## Proteome of human iPSC-derived kidney organoids during hypoxic injury and normoxic recovery

Kidney organoids were grown from human induced pluripotent stem cells and, from day 18 of differentiation, kept at 1% oxygen for 48 hours. They were then collected either immediately at day 20 or after five more days at normal oxygen, at day 25. Each hypoxic group has a normoxic control of the same age. The design models ischaemic acute kidney injury and the maladaptive repair that can follow it. The organoids contain immature nephron segments (podocytes and proximal and distal tubule) together with stroma, endothelium and some off-target cell types.

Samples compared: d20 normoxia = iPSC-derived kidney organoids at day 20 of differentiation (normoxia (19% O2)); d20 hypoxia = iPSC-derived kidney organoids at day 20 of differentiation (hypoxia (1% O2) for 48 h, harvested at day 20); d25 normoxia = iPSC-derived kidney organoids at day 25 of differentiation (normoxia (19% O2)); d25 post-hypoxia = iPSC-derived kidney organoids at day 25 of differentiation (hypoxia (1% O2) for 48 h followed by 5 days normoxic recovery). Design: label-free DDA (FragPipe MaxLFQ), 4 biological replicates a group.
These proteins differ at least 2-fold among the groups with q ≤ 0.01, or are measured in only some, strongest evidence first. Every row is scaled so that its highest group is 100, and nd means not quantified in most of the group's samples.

| gene | d20 normoxia | d20 hypoxia | d25 normoxia | d25 post-hypoxia |
| --- | --- | --- | --- | --- |
| MVP | 18 | 15 | 45 | 100 |
| DCN | 22 | 10 | 100 | 86 |
| SLC2A1 | 12 | 100 | 11 | 21 |
| NPHS2 | 80 | 15 | 100 | 65 |
| THBS1 | 13 | 22 | 100 | 89 |
| ANXA1 | 44 | 26 | 90 | 100 |
| CXCL12 | 32 | 18 | 40 | 100 |
| LGMN | 100 | 25 | 83 | 63 |
| PTPRO | 51 | 21 | 100 | 63 |
| PTN | 42 | 23 | 100 | 99 |
| EDIL3 | 27 | 18 | 35 | 100 |
| CCN2 | 19 | 100 | nd | 32 |
| CRABP1 | 40 | 29 | 98 | 100 |
| HSPB1 | 49 | 30 | 83 | 100 |
| LUM | 17 | nd | 100 | 64 |
| RBM3 | 96 | 30 | 100 | 97 |
| PLD3 | 72 | 30 | 98 | 100 |
| CRYAB | 30 | 22 | 65 | 100 |
| ZNF428 | 89 | 27 | 90 | 100 |
| HTRA1 | 24 | 23 | 82 | 100 |
| SLC2A3 | 20 | 100 | 13 | 34 |
| LGALS1 | 40 | 32 | 100 | 87 |
| LGALS3BP | 53 | 30 | 100 | 100 |
| FBLN1 | 76 | 35 | 100 | 81 |
| COL1A1 | 37 | 41 | 100 | 95 |
| NFIB | 34 | 27 | 90 | 100 |
| ACSF2 | 86 | 35 | 100 | 61 |
| CTHRC1 | 35 | 41 | 72 | 100 |
| ACTA2 | 13 | 19 | 100 | 46 |
| IGF2 | 39 | 26 | 72 | 100 |
| DES | 33 | 8 | 100 | 81 |
| DPP4 | 52 | 34 | 84 | 100 |
| APOE | 40 | 42 | 34 | 100 |
| LMNA | 45 | 42 | 84 | 100 |
| CUBN | 64 | 24 | 97 | 100 |
| LTBP4 | 68 | 30 | 100 | 72 |
| NDUFA4 | 94 | 39 | 100 | 83 |
| CLU | 28 | 25 | 45 | 100 |
| VCAN | 70 | 36 | 89 | 100 |
| MME | 39 | 30 | 100 | 80 |
| FMOD | 30 | 29 | 75 | 100 |
| ALDOC | 69 | 100 | 57 | 46 |
| EFEMP1 | 77 | 34 | 100 | 83 |
| COL11A1 | 33 | 41 | 89 | 100 |
| ACTC1 | 17 | 25 | 100 | 53 |
| ANXA2 | 42 | 42 | 71 | 100 |
| COL1A2 | 48 | 46 | 100 | 92 |
| COL21A1 | 32 | 38 | 79 | 100 |
| COL6A3 | 49 | 52 | 79 | 100 |
| FBLN2 | 55 | 43 | 100 | 97 |
| DPPA4 | 94 | 100 | 56 | 37 |
| VWA1 | 51 | 44 | 68 | 100 |
| LIN28A | 79 | 100 | 28 | 42 |
| NDRG1 | 44 | 100 | 47 | 46 |
| SCIN | 44 | 50 | 99 | 100 |
| COL3A1 | 41 | 48 | 100 | 90 |
| CLSTN1 | 100 | 43 | 79 | 40 |
| CPXM1 | 100 | 50 | 85 | 63 |
| CTSL | 92 | 38 | 100 | 92 |
| COL6A2 | 49 | 51 | 85 | 100 |
| COL12A1 | 43 | 51 | 100 | 94 |
| S100A6 | 42 | 33 | 45 | 100 |
| CDH6 | 100 | 38 | 70 | 87 |
| ASAH1 | 65 | 50 | 81 | 100 |
| PDLIM2 | 81 | 37 | 100 | 77 |
| PLOD2 | 59 | 100 | 45 | 54 |
| SDC4 | 87 | 40 | 100 | 92 |
| CDH11 | 49 | 38 | 100 | 96 |
| MANBA | 54 | 41 | 100 | 87 |
| STAT3 | 45 | 40 | 72 | 100 |
| COL9A2 | 34 | 41 | 90 | 100 |
| CSPG4 | 59 | 36 | 100 | 90 |
| MXRA5 | 41 | 50 | 76 | 100 |
| IGFBP2 | 44 | 100 | 38 | 42 |
| GRN | 59 | 44 | 81 | 100 |
| CRYM | 88 | 100 | 67 | 39 |
| ACAN | 45 | 33 | 98 | 100 |
| LRP2 | 60 | 34 | 100 | 82 |
| KRT7 | 23 | 35 | 34 | 100 |
| ALDH1A1 | 56 | 41 | 97 | 100 |
| AIFM1 | 42 | 100 | 71 | 72 |
| FAT4 | 51 | 36 | 100 | 93 |
| COX6B1 | 96 | 45 | 100 | 76 |
| TGM2 | 34 | 35 | 86 | 100 |
| P4HA1 | 48 | 100 | 47 | 51 |
| LTBP1 | 46 | 53 | 95 | 100 |
| TGFBI | 44 | 39 | 62 | 100 |
| PAX2 | 100 | 85 | 75 | 43 |
| STOM | 41 | nd | 64 | 100 |
| BGN | 48 | 60 | 65 | 100 |
| MT1H | 27 | nd | 100 | 63 |
| PBLD | 61 | 44 | 100 | 80 |
| IMMT | 49 | 100 | 57 | 78 |
| CLIC5 | 67 | 44 | 100 | 65 |
| OGN | 64 | 37 | 100 | 96 |
| ATF7IP | 100 | 58 | 87 | 50 |
| FUCA2 | 63 | 50 | 89 | 100 |
| TAF6 | 32 | 100 | nd | nd |
| PRRC2B | 83 | 41 | 100 | 69 |
| PKLR | 66 | 38 | 100 | 60 |
| ANXA3 | 38 | 38 | 56 | 100 |
| HMCN1 | 58 | 45 | 90 | 100 |
| MDK | 83 | 49 | 64 | 100 |
| STX10 | nd | nd | 26 | 100 |
| GPD1 | 70 | 43 | 100 | 79 |
| MYH3 | 24 | 48 | 100 | 69 |
| PDGFRA | 92 | 46 | 100 | 85 |
| MTX2 | 71 | 100 | 43 | 78 |
| SERPINE2 | 100 | 48 | 89 | 80 |
| OCIAD2 | 100 | 49 | 98 | 86 |
| MRPS35 | 71 | 85 | 31 | 100 |
| FN1 | 46 | 46 | 94 | 100 |
| STAT1 | 64 | 49 | 76 | 100 |
| GCHFR | 56 | 40 | 100 | 53 |
| CPS1 | 37 | 45 | 100 | 58 |
| ISLR | 76 | 49 | 100 | 80 |
| COL2A1 | 50 | 79 | 72 | 100 |
| CCN1 | nd | 100 | nd | 38 |
| PAWR | 84 | 100 | 82 | 47 |
| SFRP2 | 59 | 48 | 69 | 100 |
| TMSB4X | 89 | 46 | 100 | 92 |
| AIF1 | 90 | 39 | 100 | 62 |
| ENPEP | 64 | 40 | 75 | 100 |
| SBSPON | 80 | 43 | 100 | 68 |
| NHERF2 | 69 | 49 | 100 | 74 |
| HAPLN1 | 48 | 39 | 100 | 98 |
| ITM2C | 69 | 42 | 62 | 100 |
| S100A10 | 31 | 37 | 57 | 100 |
| PDLIM3 | nd | nd | 100 | 31 |
| BRAT1 | 76 | 44 | 59 | 100 |
| HSPB6 | 41 | nd | 95 | 100 |
| MCAM | 45 | 45 | 99 | 100 |
| ITGA2 | nd | 37 | 73 | 100 |
| MFGE8 | 47 | 49 | 63 | 100 |
| PAX8 | 100 | 64 | 66 | 47 |
| DRAP1 | 100 | 67 | 39 | 67 |
| SLC25A12 | 46 | 100 | 79 | 79 |
| PRR12 | 100 | nd | 37 | 64 |
| TIMM8B | 81 | 50 | 84 | 100 |
| SORBS1 | 45 | 51 | 100 | 87 |
| GPC6 | 65 | 70 | 36 | 100 |
| ERBB2 | 61 | 41 | 100 | 64 |
| VASN | 49 | nd | 100 | 75 |
| ITGB6 | 65 | 61 | 50 | 100 |
| NUCKS1 | 71 | 100 | 60 | 44 |
| HLA-B | 36 | 48 | nd | 100 |
| LRRC17 | 36 | nd | nd | 100 |
| GPC1 | 75 | 47 | 97 | 100 |
| GALNS | 63 | 45 | 89 | 100 |
| COIL | 97 | 73 | 44 | 100 |
| RAB6B | 95 | 86 | 46 | 100 |
| RABEP1 | 73 | 59 | 42 | 100 |
| ZFP36L1 | 58 | 100 | 42 | 43 |
| EGFR | 59 | 46 | 80 | 100 |
| VIL1 | 82 | 48 | 100 | 92 |
| NCAPG | 100 | 64 | 46 | 78 |
| LIN28B | 86 | 100 | 50 | 54 |
| ACADS | 73 | 47 | 100 | 84 |
| H2AC4 | 67 | 91 | 40 | 100 |
| KDM3A | 45 | 100 | nd | nd |
| EIF4G3 | 81 | 78 | 41 | 100 |
| FLAD1 | 90 | 59 | 43 | 100 |
| MRPL40 | 99 | 80 | 48 | 100 |
| CLEC18B | 84 | 100 | 49 | 69 |
| TGFBR3 | 61 | nd | 100 | 44 |
| NDUFS2 | 50 | 100 | 76 | 91 |
| ZNF24 | 96 | 100 | 76 | 48 |
| MMS19 | 100 | 64 | 49 | 93 |

The glucose transporters GLUT1 and GLUT3 (SLC2A1, SLC2A3) and CCN2, all classic hypoxia-inducible targets, peak in organoids harvested straight after hypoxia. The podocyte proteins podocin (NPHS2) and PTPRO are highest in day-25 normoxic controls and lowest right after hypoxia. Stromal matrix proteins such as decorin, lumican, collagen I and thrombospondin-1 rise from day 20 to day 25 under both oxygen conditions, so part of the pattern reflects organoid maturation and shifting cell composition rather than injury alone. The four replicates per group are individual organoids from a single differentiation of one iPSC line (one donor), so they capture organoid-to-organoid variation rather than variation between individuals.